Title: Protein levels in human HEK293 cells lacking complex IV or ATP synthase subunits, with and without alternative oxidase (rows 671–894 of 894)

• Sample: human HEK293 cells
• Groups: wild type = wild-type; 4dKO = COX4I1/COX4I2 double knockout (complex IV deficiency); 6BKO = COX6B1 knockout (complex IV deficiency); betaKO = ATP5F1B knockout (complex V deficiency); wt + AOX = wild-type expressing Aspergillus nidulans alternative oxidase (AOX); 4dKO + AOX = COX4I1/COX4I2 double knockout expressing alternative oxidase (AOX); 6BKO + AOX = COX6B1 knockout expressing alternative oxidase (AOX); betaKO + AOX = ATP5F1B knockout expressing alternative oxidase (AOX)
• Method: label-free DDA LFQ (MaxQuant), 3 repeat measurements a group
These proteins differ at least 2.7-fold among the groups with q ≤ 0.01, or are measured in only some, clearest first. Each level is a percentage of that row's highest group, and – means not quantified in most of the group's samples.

gene_name	wild type	4dKO	6BKO	betaKO	wt + AOX	4dKO + AOX	6BKO + AOX	betaKO + AOX
STAT2	22	47	30	32	18	75	100	–
CCM2	34	98	55	66	40	100	76	71
CAVIN1	28	77	34	65	21	100	52	29
CADM4	77	72	34	81	58	85	35	100
S100A12	–	38	23	40	–	27	34	100
TMEM179B	43	69	44	75	33	63	40	100
EXT2	20	34	23	31	22	100	29	20
PPCS	32	53	76	66	29	63	81	100
JAM3	66	100	41	62	44	75	35	52
AGRN	39	100	47	46	25	67	80	79
CASP6	29	65	62	43	27	100	71	35
BCOR	88	16	58	21	100	16	41	37
MYO9B	27	59	100	33	20	68	48	49
TCP11L1	49	85	53	52	28	100	67	56
SIRT5	100	51	53	73	54	37	38	74
SLC5A3	100	–	–	35	65	–	85	21
LYRM4	90	39	37	35	100	31	37	46
UAP1L1	29	–	58	–	50	–	100	32
COX7A2L	100	39	34	58	98	55	44	61
PRKCA	40	45	62	70	28	30	54	100
FOXC1	60	26	91	64	53	27	74	100
CSTF2T	100	33	89	66	63	41	65	57
RINL	–	39	35	83	50	42	55	100
FASTKD5	65	41	34	31	100	48	31	36
CD9	37	84	41	65	41	100	71	97
ARPIN	30	83	52	56	29	69	55	100
CDC45	91	46	53	59	100	56	57	33
DONSON	43	42	88	59	33	46	100	57
ARHGAP8	71	100	54	76	69	81	44	29
MRPS11	90	29	–	19	100	32	26	38
SH3KBP1	33	100	48	78	34	90	62	83
CRELD1	32	59	35	75	–	41	43	100
CASP8	27	100	24	61	43	74	44	46
CCDC90B	23	100	47	43	43	56	27	81
H1-6	100	48	66	–	69	96	55	20
KIF20A	45	22	100	53	56	21	59	36
HLA-DPA1	–	39	29	68	25	61	100	40
GRN	71	45	35	79	79	64	82	100
TIMM29	89	61	37	67	100	75	38	63
AMFR	100	93	16	62	81	54	53	16
NDFIP2	85	–	–	45	100	81	88	32
TRAM1	24	100	25	69	23	61	21	29
TMEM87B	35	100	39	68	35	91	59	57
ITM2B	64	33	28	46	77	57	100	52
CACNA2D1	38	100	32	87	33	60	54	81
GATC	100	36	61	75	98	64	63	58
RAC3	67	47	91	45	38	37	100	59
LAMB1	61	100	45	55	44	66	43	37
PPCDC	–	46	93	45	36	76	100	77
PCNT	51	61	88	68	33	42	100	66
TRIM27	100	37	50	52	62	33	31	71
ZFYVE16	64	18	62	92	39	57	100	51
CLGN	36	92	54	64	51	68	73	100
NKX2-4/NKX2-1	100	51	29	26	82	32	55	–
SPNS1	60	45	42	56	58	35	45	100
CENPB	93	54	26	52	100	48	23	41
SYF2	70	38	38	41	100	48	32	26
PINX1	75	45	46	43	100	48	23	19
GNL3L	45	22	39	47	100	36	33	24
ANKRD52	64	62	60	63	86	90	100	35
GTPBP6	52	–	47	23	100	47	40	–
MEGF8	75	66	32	100	63	76	57	73
PPFIA1	67	84	57	51	35	100	65	41
CDK16	65	69	100	68	32	38	61	70
DNTTIP1	100	–	40	34	85	54	62	26
GATB	100	28	–	31	86	29	30	24
DMAC2	76	100	55	50	67	91	37	–
LAMB3	–	100	32	62	–	46	20	37
CTU2	100	42	43	34	92	54	–	–
KNTC1	37	100	42	44	37	73	57	30
NHERF2	70	100	41	37	40	91	38	53
FAM98C	76	45	64	90	100	51	33	77
RAB3A	36	72	61	–	30	76	100	67
MAN2B2	–	33	33	63	–	34	51	100
STAG1	45	100	49	82	46	55	19	54
MYO1E	31	82	49	57	31	100	53	48
RNF149	77	33	–	48	100	61	66	41
LMBRD2	33	–	30	64	–	21	37	100
ANKRD28	88	82	29	87	68	100	38	95
PUSL1	90	56	100	32	51	55	78	39
TP53I3	–	80	–	45	–	100	–	32
MGRN1	93	65	29	68	100	72	52	70
CLN5	60	43	36	66	54	90	55	100
DPH1	90	33	37	54	100	49	–	–
ARFIP2	40	100	38	38	37	96	40	36
GTSE1	26	30	100	67	37	29	46	78
HMGA2	59	71	73	63	31	57	53	100
BCAT1	43	69	35	100	50	41	21	67
RNF128	71	35	–	47	100	87	62	52
NFXL1	88	78	35	100	61	54	44	67
HSCB	69	28	–	–	100	39	–	–
MSI1	45	76	100	68	32	50	86	76
MRPL15	100	40	41	43	94	75	67	26
FAM171A2	58	23	53	–	100	–	72	–
FYCO1	35	46	35	91	40	48	47	100
USP47	46	100	38	35	29	88	60	22
RNGTT	50	47	49	100	32	31	52	65
GRIPAP1	28	60	69	82	46	73	78	100
ZNF711	100	28	37	29	62	37	41	51
UQCC2	100	35	44	47	94	49	37	43
P4HTM	38	74	33	100	40	66	50	77
SIPA1L2	33	72	46	71	42	48	35	100
RNF5	61	91	94	100	35	70	66	88
TMEM256	58	37	35	68	59	59	41	100
PIGN	40	39	35	76	37	36	45	100
MPG	100	80	85	52	99	74	92	29
MT-ND5	100	–	–	–	96	71	32	–
GALE	29	65	69	67	26	61	100	99
RABGEF1	53	37	100	88	24	59	91	71
TMF1	22	49	41	55	48	100	69	27
MRPS10	82	29	38	40	100	53	43	24
TNFRSF10A	100	73	49	43	58	85	58	36
MAPK9	41	24	44	77	69	37	67	100
TTC28	–	53	100	34	59	44	64	31
MAN1B1	31	70	68	68	26	71	70	100
TIMP1	–	51	47	55	61	81	100	26
GPRC5C	45	52	56	71	29	55	69	100
CUEDC2	33	77	91	89	36	62	100	84
ZDHHC13	47	69	32	44	–	100	41	–
MAOA	54	40	36	22	100	64	45	29
ZNF318	100	71	100	66	77	33	89	98
TMEM263	57	61	72	36	67	61	100	40
HLA-DMB	–	30	–	–	–	–	40	100
VANGL2	34	92	55	76	31	50	–	100
ATM	50	100	50	47	45	99	66	31
ZBTB33	62	56	49	51	100	66	55	27
EDRF1	62	63	53	68	73	100	58	37
KNOP1	100	38	63	42	99	37	44	66
SGO1	37	50	–	81	–	47	56	100
TGOLN2	55	73	31	50	58	100	85	53
FTSJ1	68	56	58	58	100	57	54	33
COL18A1	35	100	27	38	26	65	37	36
ABHD16A	40	50	62	68	36	37	53	100
DUS3L	82	75	96	68	77	79	100	30
PEX11B	35	48	42	48	42	52	57	100
LAMB2	24	56	40	78	–	70	97	100
UCK1	37	34	47	35	34	37	100	30
FSAF1	100	43	38	34	67	39	27	25
RIOX1	89	55	66	54	100	37	70	58
MICB	46	27	75	67	39	47	91	100
IGFBP7	–	100	33	44	–	71	60	35
GGT1	–	100	28	32	–	65	38	37
KCNK1	40	100	47	73	34	71	49	80
SETD3	87	64	44	49	100	65	48	36
ACTR5	100	53	55	39	89	45	55	36
TM7SF2	31	54	56	50	–	52	65	100
APOBEC3B	41	100	50	51	–	91	33	42
CEP76	36	37	66	49	48	44	100	33
HIGD1A/HIGD1C	56	95	47	62	64	100	53	37
GPC6	100	35	42	64	59	–	86	74
TMLHE	38	43	46	49	100	57	55	30
USP33	69	41	–	56	66	100	35	26
TBC1D24	100	25	25	56	62	30	40	58
SDHAF3	70	41	–	44	100	31	–	–
MYADM	50	78	50	86	35	77	55	100
ABHD15	–	100	27	54	–	66	34	40
DHPS	66	65	100	65	30	53	87	51
DHX33	93	34	87	43	100	42	44	53
NFKB1	47	100	60	49	46	88	55	33
PARS2	96	57	51	65	100	74	63	34
DOCK4	100	33	67	58	71	43	66	78
UQCC4	100	–	–	39	72	51	37	72
CCDC117	12	–	32	–	40	100	35	11
PRIM1	68	38	49	53	100	59	51	29
VPS52	66	95	84	82	35	88	100	75
ZNHIT6	75	35	–	45	100	51	38	–
SPG21	42	57	43	49	26	100	44	65
FKBP11	55	86	55	100	61	52	33	99
TCF20	100	68	33	34	89	36	34	65
ERAP1	39	60	31	100	64	53	62	100
NDUFB6	71	56	33	–	100	78	70	–
CHAC2	62	60	37	39	92	100	54	30
KDM2A	82	62	40	40	77	100	40	30
STEAP3	100	40	32	74	79	40	54	35
GPALPP1	37	65	58	79	54	44	59	100
PHRF1	76	64	38	36	47	100	41	33
HLA-E	43	42	–	35	55	57	100	43
TTC33	46	36	57	52	100	27	53	52
CNTN1	45	33	28	61	52	68	82	100
EFNB2	49	61	28	100	–	–	–	48
NSRP1	75	39	35	54	100	55	34	78
PACS1	42	84	58	59	34	100	65	52
TANC1	33	44	63	94	34	69	100	65
TRIM4	32	100	39	46	37	36	43	40
PLXNA2	43	58	60	48	34	52	68	100
SLC38A9	57	36	–	99	61	–	54	100
NRP2	100	80	36	67	73	62	35	57
ITM2C	63	34	–	47	79	67	100	72
NLRX1	37	99	44	–	–	100	58	38
ABCC1	76	73	47	59	74	53	31	100
SPRYD4	100	59	35	48	76	62	35	32
RILPL1	–	64	64	74	31	100	78	75
COL12A1	66	78	–	81	–	100	–	21
BAG5	76	51	49	54	100	31	48	60
DUSP11	100	67	70	77	98	91	62	36
MTR	79	81	68	77	91	84	100	37
MRPS18C	80	–	–	36	100	52	50	–
ARHGAP21	34	34	43	34	38	43	45	100
LRRC8E	37	100	62	61	64	99	80	68
HGSNAT	–	–	–	–	–	–	33	100
IFI35	34	57	44	–	–	65	100	88
MOCS2	39	37	61	80	100	36	71	65
RIOK2	85	41	46	37	100	41	52	–
ARID1B	70	36	100	84	47	49	70	93
KATNA1	100	51	53	82	63	38	43	35
PDE5A	53	68	68	63	37	100	65	61
IGF1R	74	100	47	56	36	60	58	80
DDB2	68	80	59	37	65	100	50	47
MRPS21	100	41	–	51	98	76	61	–
UQCC3	71	63	–	–	–	100	–	–
TSPAN5	–	100	86	–	–	76	59	96
BORCS7	–	51	69	85	90	72	100	89
ZNF518B	–	70	78	72	100	80	–	–
GDAP1	–	100	–	68	89	58	–	53
TTC3	53	–	–	100	50	66	–	–
TLCD3A	–	100	–	64	–	69	64	77
SOWAHC	–	100	91	–	63	64	83	–
DNAJA4	100	76	94	84	–	–	–	–
NRAS	93	–	–	96	–	–	–	100
DECR1	–	100	–	–	–	96	–	–
RAC2	–	95	–	–	–	100	–	–
PIP5K1A	95	–	–	–	96	–	100	–
ECT2L	100	–	–	–	99	–	–	–
PET100	–	–	–	–	–	–	100	–